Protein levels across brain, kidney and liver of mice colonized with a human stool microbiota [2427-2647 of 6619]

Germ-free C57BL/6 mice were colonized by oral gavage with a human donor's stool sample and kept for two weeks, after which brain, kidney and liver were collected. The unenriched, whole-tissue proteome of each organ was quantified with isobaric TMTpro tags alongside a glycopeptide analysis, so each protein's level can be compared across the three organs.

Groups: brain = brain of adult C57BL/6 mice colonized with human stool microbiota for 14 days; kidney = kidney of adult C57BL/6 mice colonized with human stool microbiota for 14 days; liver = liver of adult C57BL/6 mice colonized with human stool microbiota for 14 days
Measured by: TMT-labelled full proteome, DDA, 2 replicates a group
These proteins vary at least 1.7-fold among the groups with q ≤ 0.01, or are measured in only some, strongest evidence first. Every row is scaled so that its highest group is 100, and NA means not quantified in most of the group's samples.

Gene	Protein name	brain	kidney	liver
Akna	Microtubule organization protein AKNA	28	67	100
Dkk3	Dickkopf-related protein 3	100	28	28
Cntn4	Contactin-4	100	23	34
Rpn1	Dolichyl-diphosphooligosaccharide--protein glycosyltransferase subunit 1	29	57	100
Gsap	Gamma-secretase-activating protein	29	69	100
Septin11	Septin-11	100	34	30
Crtap	Cartilage-associated protein	30	100	39
Acot1	Acyl-coenzyme A thioesterase 1	28	100	54
Ntrk3	NT-3 growth factor receptor	100	24	39
Saa4	Serum amyloid A-4 protein	24	90	100
Frmpd1	FERM and PDZ domain-containing protein 1	100	30	22
Kit	Mast/stem cell growth factor receptor Kit	100	30	38
Fads6	Fatty acid desaturase 6	37	30	100
Cdh9	Cadherin-9	100	30	37
Lrrc8b	Volume-regulated anion channel subunit LRRC8B	100	46	30
Lman2	Vesicular integral-membrane protein VIP36	30	71	100
Kct2	Keratinocyte-associated transmembrane protein 2	30	100	65
F7	Coagulation factor VII	25	41	100
Trim21	E3 ubiquitin-protein ligase TRIM21	29	54	100
C5	Complement C5	29	78	100
Apoa1	Apolipoprotein A-I	26	94	100
Aoc3	Amine oxidase [copper-containing] 3	43	100	30
Rem2	GTP-binding protein REM 2	100	29	38
Maoa	Amine oxidase [flavin-containing] A	100	36	30
Cers4	Ceramide synthase 4	100	38	29
Fn1	Fibronectin	30	90	100
Itga1	Integrin alpha-1	30	100	59
Cabp1	Calcium-binding protein 1	100	29	32
Grm8	Metabotropic glutamate receptor 8	100	30	32
Erp27	Endoplasmic reticulum resident protein 27	19	14	100
Cers5	Ceramide synthase 5	30	100	31
Shisa6	Protein shisa-6	100	30	34
Pard6a	Partitioning defective 6 homolog alpha	100	28	37
Ilk	Scaffold protein ILK	29	100	56
Tram2	Translocating chain-associated membrane protein 2	30	69	100
Rbfox1	RNA binding protein fox-1 homolog 1	100	36	29
Panx1	Pannexin-1	100	30	31
Ndrg3	Protein NDRG3	100	40	27
Mst1	Hepatocyte growth factor-like protein	28	60	100
Prdx6	Peroxiredoxin-6	34	30	100
Rab3ip	Rab-3A-interacting protein	38	100	30
Pcp2	Purkinje cell protein 2	100	30	38
Ppa2	Inorganic pyrophosphatase 2, mitochondrial	30	100	43
Ralyl	RNA-binding Raly-like protein	100	24	23
Dync1li2	Cytoplasmic dynein 1 light intermediate chain 2	100	35	30
Sez6l2	Seizure 6-like protein 2	100	30	32
Pcdhga12	Protocadherin gamma A12	100	31	28
Fry	Protein furry homolog	100	34	30
Isg15	Ubiquitin-like protein ISG15	30	79	100
Cluh	Clustered mitochondria protein homolog	30	71	100
Efnb2	Ephrin-B2	100	36	26
Saa1	Serum amyloid A-1 protein	21	80	100
Mboat2	Membrane-bound glycerophospholipid O-acyltransferase 2	100	36	27
Cdkl5	Cyclin-dependent kinase-like 5	100	30	29
Etfrf1	Electron transfer flavoprotein regulatory factor 1	30	100	82
Cds2	Phosphatidate cytidylyltransferase 2	100	30	35
Plxna2	Plexin-A2	100	30	38
Cwh43	PGAP2-interacting protein	30	100	43
Rtn4	Reticulon-4	100	30	31
Cd151	CD151 antigen	35	100	30
Rpl12	Large ribosomal subunit protein uL11	30	52	100
Srpra	Signal recognition particle receptor subunit alpha	30	45	100
Slc7a2	Cationic amino acid transporter 2	67	30	100
Efhc2	EF-hand domain-containing family member C2	25	45	100
Hnrnpdl	Heterogeneous nuclear ribonucleoprotein D-like	100	33	30
Rpl17	Large ribosomal subunit protein uL22	30	52	100
Htatip2	Protein HTATIP2	29	95	100
Kcnc2	Voltage-gated potassium channel KCNC2	100	28	27
Klhdc7a	Kelch domain-containing protein 7A	30	100	42
Fam210b	Protein FAM210B, mitochondrial	41	30	100
Elfn2	Protein phosphatase 1 regulatory subunit 29	100	30	33
Fam114a1	Protein Noxp20	30	33	100
Cacna1c	Voltage-dependent L-type calcium channel subunit alpha-1C	100	30	38
Grk2	Beta-adrenergic receptor kinase 1	100	31	30
Fuca1	Tissue alpha-L-fucosidase	30	100	36
Cfap418	Cilia- and flagella-associated protein 418	100	28	31
Rgs3	Regulator of G-protein signaling 3	100	32	30
Atp6v0d2	V-type proton ATPase subunit d 2	30	100	40
Apoe	Apolipoprotein E	44	30	100
Mfsd10	Major facilitator superfamily domain-containing protein 10	36	100	30
Card6	Caspase recruitment domain family, member 6	100	28	54
C2cd2	C2 domain-containing protein 2	30	44	100
Ddc	Aromatic-L-amino-acid decarboxylase	30	36	100
Itgb1	Integrin beta-1	30	100	53
Nf1	Neurofibromin	100	29	33
Sar1b	Small COPII coat GTPase SAR1B	30	44	100
Aifm1	Apoptosis-inducing factor 1, mitochondrial	30	100	92
Prr15	Proline-rich protein 15	25	30	100
Crat	Carnitine O-acetyltransferase	32	100	30
Kifap3	Kinesin-associated protein 3	100	38	30
Lgals1	Galectin-1	30	100	43
Pcsk2	Neuroendocrine convertase 2	100	27	27
Cavin2	Caveolae-associated protein 2	30	100	57
Abhd10	Palmitoyl-protein thioesterase ABHD10, mitochondrial	100	52	30
Tle1	Transducin-like enhancer protein 1	39	30	100
Tap1	Antigen peptide transporter 1	29	54	100
Stap2	Signal-transducing adaptor protein 2	29	31	100
Scgb1a1	Uteroglobin	30	100	35
Serpina3m	Serine protease inhibitor A3M	28	100	96
Pld3	5'-3' exonuclease PLD3	100	30	34
Clcn5	H(+)/Cl(-) exchange transporter 5	72	100	30
Rpl13a	Large ribosomal subunit protein uL13	30	48	100
Slc38a3	Sodium-coupled neutral amino acid transporter 3	72	30	100
Mlxipl	Carbohydrate-responsive element-binding protein	29	49	100
Pnpo	Pyridoxine-5'-phosphate oxidase	30	38	100
Gbp1	Guanylate-binding protein 1	25	32	100
Ccdc88a	Girdin	100	30	31
Tmem200a	Transmembrane protein 200A	100	31	34
Sp100	Nuclear autoantigen Sp-100	30	85	100
Tjp3	Tight junction protein ZO-3	30	57	100
Cyp2b9	Cytochrome P450 2B9	27	27	100
Nckipsd	NCK-interacting protein with SH3 domain	100	31	33
Stxbp6	Syntaxin-binding protein 6	100	35	31
Tmem47	Transmembrane protein 47	100	30	39
Masp2	Mannan-binding lectin serine protease 2	30	59	100
Bpnt1	3'(2'),5'-bisphosphate nucleotidase 1	30	100	47
Slit1	Slit homolog 1 protein	100	29	37
Fnbp1	Formin-binding protein 1	100	45	30
Rplp2	Large ribosomal subunit protein P2	30	50	100
Ccdc160	Coiled-coil domain-containing protein 160	30	100	41
Rpl37	Large ribosomal subunit protein eL37	30	50	100
Nipsnap2	Protein NipSnap homolog 2	100	90	30
Rnf135	E3 ubiquitin-protein ligase RNF135	30	66	100
Dnajb5	DnaJ homolog subfamily B member 5	100	30	60
Sort1	Sortilin	100	34	30
Serpina10	Protein Z-dependent protease inhibitor	30	69	100
Kif3b	Kinesin-like protein KIF3B	100	41	31
Sema7a	Semaphorin-7A	100	39	31
Ddx25	ATP-dependent RNA helicase DDX25	100	31	44
Git1	ARF GTPase-activating protein GIT1	100	40	30
Tmx4	Thioredoxin-related transmembrane protein 4	100	33	31
Sh3gl1	Endophilin-A2	100	31	36
Upp1	Uridine phosphorylase 1	30	100	52
Psmb8	Proteasome subunit beta type-8	29	40	100
Pkp3	Plakophilin-3	31	100	31
Gba2	Non-lysosomal glucosylceramidase	100	30	52
Hbb-bs	Beta-globin	24	100	77
Myo6	Unconventional myosin-VI	36	100	31
Clip3	CAP-Gly domain-containing linker protein 3	100	30	59
Epdr1	Mammalian ependymin-related protein 1	100	36	31
Eri3	ERI1 exoribonuclease 3	100	31	45
Pcdh12	Protocadherin-12	29	100	72
Lrtm2	Leucine-rich repeat and transmembrane domain-containing protein 2	100	29	42
Lpcat1	Lysophosphatidylcholine acyltransferase 1	100	39	31
Arhgef4	Rho guanine nucleotide exchange factor 4	100	31	32
Casp8	Caspase-8	27	91	100
Serpine2	Glia-derived nexin	100	31	32
Itsn1	Intersectin-1	100	31	40
Serinc5	Serine incorporator 5	100	28	43
Vps50	Syndetin	100	52	31
Fbln7	Fibulin-7	30	100	34
Ostc	Oligosaccharyltransferase complex subunit OSTC	31	52	100
Rps9	Small ribosomal subunit protein uS4	31	51	100
Spata2l	Spermatogenesis-associated protein 2-like protein	100	31	33
Elovl1	Very long chain fatty acid elongase 1	28	98	100
Gnai2	Guanine nucleotide-binding protein G(i) subunit alpha-2	100	53	31
Ano6	Anoctamin-6	31	100	37
Loxl4	Lysyl oxidase homolog 4	22	64	100
Gdi1	Rab GDP dissociation inhibitor alpha	100	33	31
Rims2	Regulating synaptic membrane exocytosis protein 2	100	31	36
Atp1b3	Sodium/potassium-transporting ATPase subunit beta-3	100	31	38
Nat8f5	Probable N-acetyltransferase family 8 member 5	30	100	74
Yap1	Transcriptional coactivator YAP1	31	76	100
Pgcka1	PDCD10 and GCKIII kinases-associated protein 1	31	58	100
Dnajc3	DnaJ homolog subfamily C member 3	31	57	100
Znf385a	Zinc finger protein 385A	100	31	47
Igkv1-135	Immunoglobulin kappa variable 1-135	23	100	88
Cacna1e	Voltage-dependent R-type calcium channel subunit alpha-1E	100	31	38
Ttll4	Tubulin monoglutamylase TTLL4	31	100	65
Rcn2	Reticulocalbin-2	100	47	31
Prr5	Proline-rich protein 5	51	100	31
Lgals12	Galectin-12	29	100	55
Scamp1	Secretory carrier-associated membrane protein 1	100	30	28
Rps13	Small ribosomal subunit protein uS15	31	52	100
Slc35a3	UDP-N-acetylglucosamine transporter	26	100	60
Nrip2	Nuclear receptor-interacting protein 2	100	39	27
Slc44a3	Choline transporter-like protein 3	31	100	90
Apoc4	Apolipoprotein C-IV	25	47	100
Tesc	Calcineurin B homologous protein 3	100	53	31
Etfbkmt	Electron transfer flavoprotein beta subunit lysine methyltransferase	31	65	100
Fam3a	Protein FAM3A	31	100	76
Trmt44	Probable tRNA (uracil-O(2)-)-methyltransferase	31	32	100
Cd99l2	CD99 antigen-like protein 2	100	31	30
Gfod1	Glucose-fructose oxidoreductase domain-containing protein 1	100	31	35
Lrrc28	Leucine-rich repeat-containing protein 28	29	35	100
Hsd17b8	(3R)-3-hydroxyacyl-CoA dehydrogenase	31	90	100
Col4a1	Collagen alpha-1(IV) chain	30	100	47
Lrrc57	Leucine-rich repeat-containing protein 57	100	31	33
Pcdhga7	Protocadherin gamma subfamily A, 7	100	32	31
Rragd	Ras-related GTP-binding protein D	100	68	31
Kcnj15	ATP-sensitive inward rectifier potassium channel 15	31	100	33
Unc13c	Protein unc-13 homolog C	100	28	35
Mvk	Mevalonate kinase	55	31	100
Atp1b1	Sodium/potassium-transporting ATPase subunit beta-1	100	66	28
Lpl	Lipoprotein lipase	39	100	31
Exoc3l2	Exocyst complex component 3-like 2	31	100	47
Def8	Differentially expressed in FDCP 8	100	54	31
L3hypdh	Trans-L-3-hydroxyproline dehydratase	31	83	100
Igkv8-30	Immunoglobulin kappa chain variable 8-30	26	100	68
Inhca	Inhibitor of carbonic anhydrase	31	64	100
Itga9	Integrin alpha-9	31	69	100
Rpl21	Large ribosomal subunit protein eL21	31	51	100
Bag3	BAG family molecular chaperone regulator 3	34	30	100
Ppt2	Lysosomal thioesterase PPT2	31	100	85
Sdr39u1	Epimerase family protein SDR39U1	43	100	31
Zwint	Outer kinetochore KNL1 complex subunit ZWINT	100	31	34
Lgals4	Galectin-4	29	51	100
Kcnk5	Potassium channel TASK2	31	100	43
Col15a1	Collagen alpha-1(XV) chain	31	100	42
Cox4i2	Cytochrome c oxidase subunit 4 isoform 2, mitochondrial	100	54	31
Cep170b	Centrosomal protein of 170 kDa protein B	100	30	30
Golim4	Golgi integral membrane protein 4	31	38	100
Pde4c	3',5'-cyclic-AMP phosphodiesterase 4C	31	100	70
Ccs	Copper chaperone for superoxide dismutase	30	64	100
Grip1	Glutamate receptor-interacting protein 1	100	36	31
Fndc3a	Fibronectin type-III domain-containing protein 3A	31	43	100
Lrp11	Low-density lipoprotein receptor-related protein 11	100	31	39
Nrsn1	Neurensin-1	100	36	31
Rab23	Ras-related protein Rab-23	100	32	30
Papss2	Bifunctional 3'-phosphoadenosine 5'-phosphosulfate synthase 2	31	76	100
P2ry12	P2Y purinoceptor 12	100	31	41